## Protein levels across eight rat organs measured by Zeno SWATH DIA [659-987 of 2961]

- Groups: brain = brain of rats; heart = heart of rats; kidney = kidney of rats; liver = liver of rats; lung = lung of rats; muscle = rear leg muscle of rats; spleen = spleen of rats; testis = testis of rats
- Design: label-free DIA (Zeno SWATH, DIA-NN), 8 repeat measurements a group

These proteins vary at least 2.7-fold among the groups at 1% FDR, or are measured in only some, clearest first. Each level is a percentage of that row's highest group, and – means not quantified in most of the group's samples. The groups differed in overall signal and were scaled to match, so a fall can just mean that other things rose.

Symbol	Protein	brain	heart	kidney	liver	lung	muscle	spleen	testis
Hmox1	Heme oxygenase 1	–	–	–	4	3	–	100	10
Serpina1	Alpha-1-antiproteinase	6	100	24	26	69	64	13	62
Cavin3	Caveolae-associated protein 3	7	100	6	–	74	85	16	26
Ywhag	14-3-3 protein gamma	100	18	9	11	13	51	12	6
Palld	Palladin	6	60	22	12	100	56	52	11
Serping1	Plasma protease C1 inhibitor	6	100	34	33	70	42	17	56
Them4	Acyl-coenzyme A thioesterase THEM4	100	61	6	–	–	15	–	31
Plgrkt	Plasminogen receptor (KT)	100	43	53	43	22	57	23	6
Slc44a2	Choline transporter-like protein 2	49	39	13	–	100	23	27	6
Pnpo	Pyridoxine-5'-phosphate oxidase	28	100	52	74	11	7	18	7
Dpp7	Dipeptidyl peptidase 2	14	9	100	7	17	13	13	15
Qdpr	Dihydropteridine reductase	35	19	64	100	7	18	8	16
Sh3gl1	Endophilin-A2	100	10	14	6	31	6	34	31
Ptbp3	Polypyrimidine tract-binding protein 3	6	24	34	28	50	–	100	15
Grpel1	GrpE protein homolog 1, mitochondrial	23	100	61	71	7	18	15	22
Dhrs4	Dehydrogenase/reductase SDR family member 4	3	88	86	100	3	9	4	6
Clta	Clathrin light chain A	100	12	52	29	31	7	61	17
Ctbp1	C-terminal-binding protein 1	100	19	12	7	21	23	18	10
Dynll2	Dynein light chain 2, cytoplasmic	100	31	30	19	7	25	4	42
Aifm1	Apoptosis-inducing factor 1, mitochondrial	11	99	81	100	7	32	8	9
Ugt2b1	UDP-glucuronosyltransferase 2B1	–	–	27	100	2	–	3	6
Ddt	D-dopachrome decarboxylase	12	31	14	100	7	8	13	8
Gda	Guanine deaminase	68	25	7	25	100	15	14	22
Pebp1	Phosphatidylethanolamine-binding protein 1	34	38	24	27	7	23	7	100
Gpm6a	Neuronal membrane glycoprotein M6-a	100	–	1	–	–	–	–	–
Sub1	Activated RNA polymerase II transcriptional coactivator p15	42	14	34	18	36	7	100	78
Fmo3	Flavin-containing monooxygenase 3	–	2	69	100	11	–	–	2
Serpina3m	Serine protease inhibitor A3M	7	100	23	27	47	43	9	37
Ap2b1	AP-2 complex subunit beta	100	7	16	11	24	7	9	30
Ptms	Parathymosin	24	30	45	100	49	12	39	7
Ivd	Isovaleryl-CoA dehydrogenase, mitochondrial	14	100	45	60	10	45	7	8
Cap1	Adenylyl cyclase-associated protein 1	57	12	28	19	52	7	100	49
Hdgfl3	Hepatoma-derived growth factor-related protein 3	100	40	25	7	55	7	44	54
Ilk	Scaffold protein ILK	7	41	39	19	100	16	52	9
Gsk3a	Glycogen synthase kinase-3 alpha	100	23	11	7	13	17	12	40
Nucb2	Nucleobindin-2	7	16	9	100	33	8	33	28
Cygb	Cytoglobin	29	58	100	7	37	25	30	8
Rab15	Ras-related protein Rab-15	2	–	–	–	100	–	–	–
Rab2a	Ras-related protein Rab-2A	100	9	21	13	40	14	7	56
Anp32e	Acidic leucine-rich nuclear phosphoprotein 32 family member E	11	12	14	7	23	9	100	19
Arl6ip5	PRA1 family protein 3	31	26	7	9	19	100	15	10
Aldh9a1	4-trimethylaminobutyraldehyde dehydrogenase	7	14	43	100	11	15	11	21
Shank3	SH3 and multiple ankyrin repeat domains protein 3	100	21	13	7	55	–	12	–
Ephx2	Bifunctional epoxide hydrolase 2	17	69	100	65	10	14	7	12
Dek	Protein DEK	7	14	18	11	28	10	100	10
Entpd1	Ectonucleoside triphosphate diphosphohydrolase 1	7	32	17	–	100	12	21	11
Apoc1	Apolipoprotein C-I	7	100	40	100	59	–	26	25
Ykt6	Synaptobrevin homolog YKT6	100	11	26	7	33	17	17	42
Atp1a3	Sodium/potassium-transporting ATPase subunit alpha-3	100	–	–	–	–	<1	–	<1
Myo1b	Unconventional myosin-Ib	17	13	12	22	100	8	10	7
Csk	Tyrosine-protein kinase CSK	9	7	12	15	29	–	100	7
Psme1	Proteasome activator complex subunit 1	7	41	33	64	71	28	100	15
Cst3	Cystatin-C	100	17	57	–	19	7	15	22
Ap2m1	AP-2 complex subunit mu	100	7	24	15	22	7	14	13
Asl	Argininosuccinate lyase	3	3	46	100	4	5	4	14
Cpne9	Copine-9	100	9	15	10	41	9	17	7
Cav2	Caveolin-2	–	25	–	–	100	12	–	1
Mccc1	Methylcrotonoyl-CoA carboxylase subunit alpha, mitochondrial	10	93	100	42	8	22	7	7
Decr2	Peroxisomal 2,4-dienoyl-CoA reductase [(3E)-enoyl-CoA-producing]	–	–	100	49	2	–	–	<1
Ment	Protein MENT	–	30	–	–	–	100	–	3
Lancl1	Glutathione S-transferase LANCL1	69	13	13	8	10	18	7	100
Tomm70	Mitochondrial import receptor subunit TOM70	100	29	26	31	7	16	11	33
Ppme1	Protein phosphatase methylesterase 1	100	11	17	7	16	13	13	70
Scamp5	Secretory carrier-associated membrane protein 5	100	–	4	–	–	–	–	<1
Mdh1	Malate dehydrogenase, cytoplasmic	46	100	43	22	8	63	10	7
Lman1	Protein ERGIC-53	7	23	23	100	32	14	17	15
Cnn3	Calponin-3	31	22	80	44	100	14	44	7
Septin7	Septin-7	100	12	14	8	33	7	24	11
Nadk2	NAD kinase 2, mitochondrial	8	17	5	100	4	–	4	4
A1m	Alpha-1-macroglobulin	7	100	22	35	73	26	14	20
Pdxk	Pyridoxal kinase	48	8	100	37	10	–	17	7
Hba1	Hemoglobin subunit alpha-1/2	7	93	12	18	73	14	100	9
Csrp1	Cysteine and glycine-rich protein 1	19	10	21	11	97	7	100	13
Nup98	Nuclear pore complex protein Nup98-Nup96	2	–	3	3	4	100	7	4
Camk2d	Calcium/calmodulin-dependent protein kinase type II subunit delta	100	33	7	–	35	46	49	18
Lrrc59	Leucine-rich repeat-containing protein 59	11	11	21	100	16	7	32	20
Akr1d1	Aldo-keto reductase family 1 member D1	–	–	14	100	<1	<1	–	–
Ruvbl1	RuvB-like 1	13	8	13	12	22	7	35	100
Hmgn5	High mobility group nucleosome-binding domain-containing protein 5	8	23	52	88	53	7	84	100
Git1	ARF GTPase-activating protein GIT1	64	15	10	5	27	12	20	100
Samm50	Sorting and assembly machinery component 50 homolog	44	100	45	20	10	69	7	29
Cand2	Cullin-associated NEDD8-dissociated protein 2	–	44	6	9	8	100	38	9
Ccdc51	Mitochondrial potassium channel	5	31	10	11	25	100	9	64
Vwa5a	von Willebrand factor A domain-containing protein 5A	5	14	58	53	100	13	38	23
Tuba4a	Tubulin alpha-4A chain	100	13	12	7	20	13	16	24
Impact	Protein IMPACT	100	–	6	–	4	–	6	7
Fxr1	RNA-binding protein FXR1	10	22	12	7	14	53	10	100
Podxl	Podocalyxin	7	36	55	–	100	14	10	–
Ywhaq	14-3-3 protein theta	100	11	28	10	78	7	32	64
Mapt	Microtubule-associated protein tau	100	24	13	3	15	21	2	–
Slc25a5	ADP/ATP translocase 2	65	82	56	25	11	100	8	14
Syngr1	Synaptogyrin-1	100	–	–	–	–	–	–	<1
Hmbs	Porphobilinogen deaminase	6	25	13	16	12	14	100	12
Ube2d1	Ubiquitin-conjugating enzyme E2 D1	9	7	–	–	2	100	3	–
Faah	Fatty-acid amide hydrolase 1	21	–	4	100	6	–	–	11
Gcsh	Glycine cleavage system H protein, mitochondrial	11	27	74	100	–	11	4	3
Slc4a1	Band 3 anion transport protein	8	69	15	13	82	15	100	9
Ap2s1	AP-2 complex subunit sigma	100	8	26	16	26	–	16	17
Nudt3	Diphosphoinositol polyphosphate phosphohydrolase 1	100	21	8	9	14	35	11	47
H3-3b	Histone H3.3	7	13	8	9	7	8	100	5
Hsd17b10	3-hydroxyacyl-CoA dehydrogenase type-2	15	68	59	100	8	25	8	8
Hyou1	Hypoxia up-regulated protein 1	22	15	21	84	23	8	26	100
Ghitm	Growth hormone-inducible transmembrane protein	27	100	22	23	8	26	9	100
Slc16a1	Monocarboxylate transporter 1	36	100	40	63	8	21	19	50
Ggt1	Glutathione hydrolase 1 proenzyme	<1	–	100	–	–	–	–	–
Aif1	Allograft inflammatory factor 1	–	–	6	8	13	–	100	23
Hsp90b1	Endoplasmin	14	11	25	87	30	8	29	100
Aoc3	Amine oxidase [copper-containing] 3	–	18	3	4	100	26	7	37
Hmox2	Heme oxygenase 2	34	11	19	18	8	13	8	100
Pnp	Purine nucleoside phosphorylase	26	8	32	74	100	8	70	20
Slc1a2	Excitatory amino acid transporter 2	100	–	–	–	–	–	–	<1
Xdh	Xanthine dehydrogenase/oxidase	4	25	58	100	83	24	38	19
Gpd2	Glycerol-3-phosphate dehydrogenase, mitochondrial	37	13	8	14	20	100	11	62
Lyn	Tyrosine-protein kinase Lyn	14	8	12	11	100	–	56	13
Carhsp1	Calcium-regulated heat stable protein 1	20	46	29	100	45	8	89	61
Kras	GTPase KRas	100	13	37	10	62	–	15	8
Apmap	Adipocyte plasma membrane-associated protein	11	9	100	78	15	11	8	12
Gimap4	GTPase IMAP family member 4	–	41	9	2	100	12	60	2
Pbxip1	Pre-B-cell leukemia transcription factor-interacting protein 1	13	78	8	10	11	100	17	11
Psap	Prosaposin	13	8	9	22	10	7	100	26
Fth1	Ferritin heavy chain	26	55	8	83	15	17	100	78
Cacna1s	Voltage-dependent L-type calcium channel subunit alpha-1S	4	–	13	10	34	100	5	43
Tf	Serotransferrin	8	100	23	52	60	50	22	47
Fubp1	Far upstream element-binding protein 1	18	26	24	13	35	8	100	42
Plbd1	Phospholipase B-like 1	–	41	5	90	14	33	100	29
Sfxn3	Sideroflexin-3	100	8	11	–	25	11	9	25
Ptgr1	Prostaglandin reductase 1	–	46	16	100	13	–	2	36
Sdcbp	Syntenin-1	100	97	50	8	53	–	49	29
Rab3a	Ras-related protein Rab-3A	100	4	–	–	2	3	–	1
Dnm1l	Dynamin-1-like protein	100	35	19	10	8	33	13	17
Plcb1	1-phosphatidylinositol 4,5-bisphosphate phosphodiesterase beta-1	100	–	10	5	7	–	7	4
Psmb5	Proteasome subunit beta type-5	69	34	46	24	36	58	8	100
Cltc	Clathrin heavy chain 1	100	10	34	15	29	8	16	19
Odf1	Outer dense fiber protein 1	–	–	–	–	–	–	<1	100
Mbl2	Mannose-binding protein C	–	13	9	100	8	–	17	4
Pdlim2	PDZ and LIM domain protein 2	–	–	7	–	100	–	37	5
Hibadh	3-hydroxyisobutyrate dehydrogenase, mitochondrial	17	100	89	88	15	40	8	21
Tfam	Transcription factor A, mitochondrial	25	100	31	54	13	50	25	8
Thop1	Thimet oligopeptidase	20	8	8	9	9	11	16	100
Eml1	Echinoderm microtubule-associated protein-like 1	43	40	11	8	70	100	17	21
Ctsh	Pro-cathepsin H	–	3	100	25	22	–	22	12
Bdh2	Dehydrogenase/reductase SDR family member 6	–	11	100	3	4	–	4	3
Ag2	Uncharacterized protein C11orf96 homolog	4	–	100	25	20	–	4	3
Ampd3	AMP deaminase 3	2	–	–	–	1	100	2	–
Akap1	A-kinase anchor protein 1, mitochondrial	15	100	20	33	8	64	11	26
Q642A4	UPF0598 protein C8orf82 homolog	11	100	43	31	–	31	6	11
Dnajc8	DnaJ homolog subfamily C member 8	16	18	24	17	40	8	100	35
Clic5	Chloride intracellular channel protein 5	–	4	5	–	100	5	5	–
Pfkfb1	6-phosphofructo-2-kinase/fructose-2,6-bisphosphatase 1	16	–	10	100	12	86	7	51
Ywhab	14-3-3 protein beta/alpha	100	8	18	11	30	10	22	25
Hsph1	Heat shock protein 105 kDa	100	13	40	38	15	14	27	8
Fxn	Frataxin, mitochondrial	30	100	38	46	7	50	20	21
Cndp2	Cytosolic non-specific dipeptidase	19	9	100	18	25	9	21	9
Prdx3	Thioredoxin-dependent peroxide reductase, mitochondrial	30	100	45	23	9	61	11	22
Pdia3	Protein disulfide-isomerase A3	17	14	27	100	35	9	37	69
Xpnpep1	Xaa-Pro aminopeptidase 1	20	10	58	11	13	9	14	100
Strn	Striatin	100	20	22	23	35	9	57	18
Rcn2	Reticulocalbin-2	75	15	16	9	33	–	43	100
Rab35	Ras-related protein Rab-35	100	12	28	5	48	10	24	14
Set	Protein SET	19	14	16	13	34	9	100	35
Pabpc1	Polyadenylate-binding protein 1	19	9	24	43	22	10	39	100
Taco1	Translational activator of cytochrome c oxidase 1	24	100	65	42	9	63	9	15
Acly	ATP-citrate synthase	71	9	13	100	72	12	24	50
Tubb5	Tubulin beta-5 chain	100	17	16	9	41	11	46	26
Dao	D-amino-acid oxidase	–	6	100	2	–	–	–	–
Baat	Bile acid-CoA:amino acid N-acyltransferase	–	–	<1	100	–	–	–	–
Ppm1f	Protein phosphatase 1F	46	45	28	24	100	28	28	8
Rpl3	Large ribosomal subunit protein uL3	26	9	47	100	35	17	49	47
Ndufaf3	NADH dehydrogenase [ubiquinone] 1 alpha subcomplex assembly factor 3	50	100	33	29	9	60	14	17
Khsrp	Far upstream element-binding protein 2	22	16	30	42	33	9	100	47
Csrp2	Cysteine and glycine-rich protein 2	6	33	100	8	–	–	25	17
Pah	Phenylalanine-4-hydroxylase	–	–	38	100	<1	1	–	3
Vim	Vimentin	11	51	18	9	100	30	64	53
Cplx2	Complexin-2	100	–	–	–	<1	–	<1	–
Hmgcs1	Hydroxymethylglutaryl-CoA synthase, cytoplasmic	35	–	4	100	5	–	5	8
Odf2	Outer dense fiber protein 2	–	–	–	–	<1	–	1	100
Lasp1	LIM and SH3 domain protein 1	66	18	52	39	72	9	100	9
Pqbp1	Polyglutamine-binding protein 1	12	20	26	51	17	–	100	8
Tmpo	Lamina-associated polypeptide 2, isoform beta	9	25	23	19	56	14	100	14
Cd47	Leukocyte surface antigen CD47	100	17	14	17	47	9	43	10
Rdh16	Retinol dehydrogenase 16	1	–	14	100	–	4	1	–
Map1a	Microtubule-associated protein 1A	100	7	<1	11	<1	–	<1	<1
Slc27a1	Long-chain fatty acid transport protein 1	79	96	9	14	12	26	13	100
Nme1	Nucleoside diphosphate kinase A	100	–	11	9	13	9	10	25
Rufy3	Protein RUFY3	100	5	23	6	5	–	6	14
Gmfb	Glia maturation factor beta	100	24	30	21	48	9	40	50
Fdxr	NADPH:adrenodoxin oxidoreductase, mitochondrial	29	36	18	100	9	–	14	42
Pepd	Xaa-Pro dipeptidase	16	10	100	9	12	21	21	14
Vat1	Synaptic vesicle membrane protein VAT-1 homolog	20	12	40	44	100	9	45	22
Dpysl5	Dihydropyrimidinase-related protein 5	100	–	–	–	3	–	–	11
Tmsb4x	Thymosin beta-4	29	13	16	15	21	–	100	9
Sar1b	Small COPII coat GTPase SAR1B	16	13	18	68	15	100	9	18
Dut	Deoxyuridine 5'-triphosphate nucleotidohydrolase	9	40	22	9	13	17	100	18
Atl1	Atlastin-1	100	6	15	66	43	7	15	40
Hspd1	60 kDa heat shock protein, mitochondrial	36	92	85	100	9	28	19	14
Rab3c	Ras-related protein Rab-3C	100	<1	–	–	3	1	–	<1
Ctsb	Cathepsin B	16	14	100	28	16	9	29	14
Cyb5r3	NADH-cytochrome b5 reductase 3	24	28	35	81	100	19	9	27
Gabarapl2	Gamma-aminobutyric acid receptor-associated protein-like 2	100	–	9	15	15	13	21	17
Pdp1	[Pyruvate dehydrogenase [acetyl-transferring]]-phosphatase 1, mitochondrial	39	70	9	8	14	100	11	43
Tmed5	Transmembrane emp24 domain-containing protein 5	10	11	26	100	25	28	18	9
Letm1	Mitochondrial proton/calcium exchanger protein	98	100	93	63	12	38	15	9
Hspe1	10 kDa heat shock protein, mitochondrial	32	100	65	96	9	27	28	18
Rlc-a	Myosin regulatory light chain RLC-A	17	17	34	22	100	11	75	9
Cbr1	Carbonyl reductase [NADPH] 1	36	89	13	9	26	21	23	100
Tubb2b	Tubulin beta-2B chain	100	13	6	5	27	–	7	22
Arf5	ADP-ribosylation factor 5	100	9	22	13	47	13	13	44
Sae1	SUMO-activating enzyme subunit 1	31	9	26	15	44	18	49	100
Slc7a5	Large neutral amino acids transporter small subunit 1	69	–	–	–	5	–	11	100
Cyp2c11	Cytochrome P450 2C11	–	–	<1	100	4	1	–	–
Vdac3	Non-selective voltage-gated ion channel VDAC3	76	82	27	20	13	100	10	64
Gphn	Gephyrin	100	12	26	39	10	13	11	12
Serpina6	Corticosteroid-binding globulin	6	100	27	28	57	35	17	55
Bid	BH3-interacting domain death agonist	4	–	9	26	9	–	100	–
Ssr1	Translocon-associated protein subunit alpha	10	15	21	100	29	23	35	27
Gstp1	Glutathione S-transferase P	41	18	100	10	63	16	27	30
Por	NADPH--cytochrome P450 reductase	20	14	30	100	24	10	10	13
Ahcyl1	S-adenosylhomocysteine hydrolase-like protein 1	100	4	20	5	9	4	8	14
Macf1	Microtubule-actin cross-linking factor 1	40	15	20	10	100	24	22	19
Coro1b	Coronin-1B	30	20	29	29	55	10	100	29
Npm1	Nucleophosmin	12	14	18	25	25	10	100	67
Fmod	Fibromodulin	–	4	5	10	19	5	8	100
Epb41l1	Band 4.1-like protein 1	100	6	23	5	10	–	5	6
Ostf1	Osteoclast-stimulating factor 1	13	18	30	26	67	29	100	10
Acox2	Peroxisomal acyl-coenzyme A oxidase 2	–	–	1	100	–	–	–	–
Mavs	Mitochondrial antiviral-signaling protein	10	100	34	52	12	45	21	14
Fbl	rRNA 2'-O-methyltransferase fibrillarin	10	14	28	33	32	12	100	31
Cyp51a1	Lanosterol 14-alpha demethylase	21	–	6	100	12	–	6	20
Oscp1	Protein OSCP1	7	–	16	100	13	–	6	19
Limd2	LIM domain-containing protein 2	12	–	4	–	15	–	100	24
Tars1	Threonine--tRNA ligase 1, cytoplasmic	29	10	21	100	23	19	22	25
Alpl	Alkaline phosphatase, tissue-nonspecific isozyme	4	17	100	4	34	–	7	19
Cox6a1	Cytochrome c oxidase subunit 6A1, mitochondrial	95	100	95	35	10	–	12	40
P11517	Hemoglobin subunit beta-2	10	84	16	25	26	20	100	10
Arpc5l	Actin-related protein 2/3 complex subunit 5-like protein	100	15	25	14	15	10	37	10
Tpp2	Tripeptidyl-peptidase 2	29	18	16	19	10	26	13	100
Ptma	Prothymosin alpha	6	11	20	10	37	–	100	9
Vcan	Versican core protein	100	86	45	–	5	55	–	7
H2az1	Histone H2A.Z	10	26	25	42	40	22	100	17
Rps27l	Small ribosomal subunit protein eS27-like	–	9	38	100	34	49	49	36
Adk	Adenosine kinase	14	11	31	100	30	10	13	22
Galk2	N-acetylgalactosamine kinase	10	15	100	31	35	14	57	11
Crip1	Cysteine-rich protein 1	10	90	30	11	85	50	100	18
Tbca	Tubulin-specific chaperone A	10	21	21	34	13	19	36	100
Epdr1	Mammalian ependymin-related protein 1	90	100	–	6	9	44	12	–
Psme2	Proteasome activator complex subunit 2	10	29	38	59	100	38	75	29
Anp32b	Acidic leucine-rich nuclear phosphoprotein 32 family member B	10	12	26	27	37	11	100	34
Fbp1	Fructose-1,6-bisphosphatase 1	–	3	100	81	2	61	–	10
Pafah1b3	Platelet-activating factor acetylhydrolase IB subunit alpha1	20	3	18	6	13	–	16	100
Creld2	Protein disulfide isomerase Creld2	–	–	8	30	13	–	21	100
C4	Complement C4	10	90	21	46	100	47	32	55
Dpy30	Protein dpy-30 homolog	21	12	12	10	38	–	100	34
Ppif	Peptidyl-prolyl cis-trans isomerase F, mitochondrial	6	100	12	53	–	29	11	–
Cand1	Cullin-associated NEDD8-dissociated protein 1	61	12	20	22	29	10	18	100
Aox3	Aldehyde oxidase 3	–	3	–	100	5	–	–	9
Phyhipl	Phytanoyl-CoA hydroxylase-interacting protein-like	100	–	10	–	12	–	–	22
Lap3	Cytosol aminopeptidase	14	10	37	100	16	10	16	14
Calr	Calreticulin	18	10	24	100	26	13	26	55
Svip	Small VCP/p97-interacting protein	100	9	8	–	–	–	6	13
Sarnp	SAP domain-containing ribonucleoprotein	10	23	21	27	28	10	100	41
Bpnt1	3'(2'),5'-bisphosphate nucleotidase 1	68	57	48	23	10	26	11	100
Mapre1	Microtubule-associated protein RP/EB family member 1	43	22	31	10	54	22	57	100
Mlec	Malectin	27	10	58	100	26	42	27	90
Mprip	Myosin phosphatase Rho-interacting protein	14	14	22	10	100	–	26	24
Timm44	Mitochondrial import inner membrane translocase subunit TIM44	26	100	60	49	10	53	14	32
Exoc4	Exocyst complex component 4	40	10	30	10	23	100	22	22
Tmem30a	Cell cycle control protein 50A	100	10	42	59	49	–	29	25
Nqo1	NAD(P)H dehydrogenase [quinone] 1	30	–	6	23	100	–	4	6
Rpn2	Dolichyl-diphosphooligosaccharide--protein glycosyltransferase subunit 2	16	10	31	100	31	19	22	47
Ogt	UDP-N-acetylglucosamine--peptide N-acetylglucosaminyltransferase 110 kDa subunit	100	27	17	12	13	45	24	7
Thoc6	THO complex subunit 6 homolog	14	–	6	4	4	100	7	5
Actn1	Alpha-actinin-1	46	13	23	14	51	90	100	10
Hexa	Beta-hexosaminidase subunit alpha	16	10	100	27	13	11	13	22
Cyth2	Cytohesin-2	100	14	10	–	47	–	19	38
Gnai2	Guanine nucleotide-binding protein G(i) subunit alpha-2	95	23	36	10	100	12	53	28
Grb2	Growth factor receptor-bound protein 2	100	34	21	24	39	38	92	11
Snd1	Staphylococcal nuclease domain-containing protein 1	17	11	25	100	27	12	31	14
Actn4	Alpha-actinin-4	30	28	64	36	51	100	65	11
Vamp8	Vesicle-associated membrane protein 8	–	11	100	44	81	–	75	11
Sirt5	NAD-dependent protein deacylase sirtuin-5, mitochondrial	68	100	21	16	12	35	11	11
Msrb2	Methionine-R-sulfoxide reductase B2, mitochondrial	37	77	84	100	–	22	10	57
Adh1	Alcohol dehydrogenase 1	6	–	6	100	3	<1	<1	6
Actr3	Actin-related protein 3	47	16	38	26	49	11	100	13
Dpysl4	Dihydropyrimidinase-related protein 4	100	–	–	–	–	–	2	25
Pip4k2a	Phosphatidylinositol 5-phosphate 4-kinase type-2 alpha	100	10	9	5	14	23	46	8
Icam1	Intercellular adhesion molecule 1	–	–	6	8	100	–	15	–
Gsta6	Glutathione S-transferase A6	25	–	28	25	11	18	22	100
Mthfd1	C-1-tetrahydrofolate synthase, cytoplasmic	12	12	62	100	11	23	25	12
Napa	Alpha-soluble NSF attachment protein	100	11	26	23	17	25	21	23
Grk2	Beta-adrenergic receptor kinase 1	100	–	11	12	20	84	61	6
Pcmt1	Protein-L-isoaspartate(D-aspartate) O-methyltransferase	100	90	13	11	22	91	22	65
Tfrc	Transferrin receptor protein 1	22	32	11	21	12	34	100	48
Ddc	Aromatic-L-amino-acid decarboxylase	12	3	100	95	8	–	–	3
Dnaja1	DnaJ homolog subfamily A member 1	42	11	49	100	21	–	32	68
D2hgdh	D-2-hydroxyglutarate dehydrogenase, mitochondrial	36	55	100	86	13	35	11	11
Parp1	Poly [ADP-ribose] polymerase 1	11	31	21	26	24	17	100	94
Erc2	ERC protein 2	100	16	9	15	16	–	9	6
Add3	Gamma-adducin	100	26	89	11	76	16	39	27
Tnnt3	Troponin T, fast skeletal muscle	–	–	<1	4	<1	100	–	<1
Ugt2b	UDP-glucuronosyltransferase 2B2	–	–	3	100	–	–	–	–
Tor1aip1	Torsin-1A-interacting protein 1	11	23	33	32	44	20	100	40
B0BNC9	Quinone oxidoreductase-like protein 2	–	56	100	45	–	18	–	5
Ltbp2	Latent-transforming growth factor beta-binding protein 2	100	–	24	–	22	–	6	4
Nlrx1	NLR family member X1	54	90	78	62	45	100	25	11
Ddost	Dolichyl-diphosphooligosaccharide--protein glycosyltransferase 48 kDa subunit	20	11	31	100	35	22	24	55
Hdlbp	Vigilin	11	12	23	100	21	12	16	12
Nceh1	Neutral cholesterol ester hydrolase 1	100	92	10	22	44	–	26	6
Rnps1	RNA-binding protein with serine-rich domain 1	25	20	37	43	42	11	100	81
Tjp1	Tight junction protein ZO-1	17	33	21	21	100	11	11	20
Xpo1	Exportin-1	37	14	18	11	43	20	21	100
Stim1	Stromal interaction molecule 1	22	13	11	33	26	100	63	76
Pik3r1	Phosphatidylinositol 3-kinase regulatory subunit alpha	3	100	6	4	6	–	5	–
Nras	GTPase NRas	100	19	33	15	51	15	28	11
Rbm3	RNA-binding protein 3	7	16	15	8	34	–	100	81
Fam107b	Protein FAM107B	–	–	19	11	12	–	100	89
Acat2	Acetyl-CoA acetyltransferase, cytosolic	76	–	22	100	17	–	11	49
Timm10	Mitochondrial import inner membrane translocase subunit Tim10	41	100	36	50	7	–	17	11
Marcksl1	MARCKS-related protein	54	–	5	8	16	–	10	100
Erp29	Endoplasmic reticulum resident protein 29	37	16	52	100	52	11	70	86
Cpox	Oxygen-dependent coproporphyrinogen-III oxidase, mitochondrial	13	17	11	100	25	22	80	16
Cltb	Clathrin light chain B	100	60	27	26	26	17	16	11
Hspb8	Heat shock protein beta-8	3	100	–	13	–	74	–	–
Rpn1	Dolichyl-diphosphooligosaccharide--protein glycosyltransferase subunit 1	14	11	27	100	26	17	22	44
Slc1a3	Excitatory amino acid transporter 1	100	–	–	–	–	–	–	<1
Gnb5	Guanine nucleotide-binding protein subunit beta-5	100	6	–	–	4	–	–	–
Galt	Galactose-1-phosphate uridylyltransferase	15	64	45	100	44	–	39	9
Dync1h1	Cytoplasmic dynein 1 heavy chain 1	100	22	30	11	50	25	19	58
Q00715	Histone H2B type 1	11	33	37	27	58	20	100	13
Ppm1g	Protein phosphatase 1G	14	21	21	13	34	11	100	63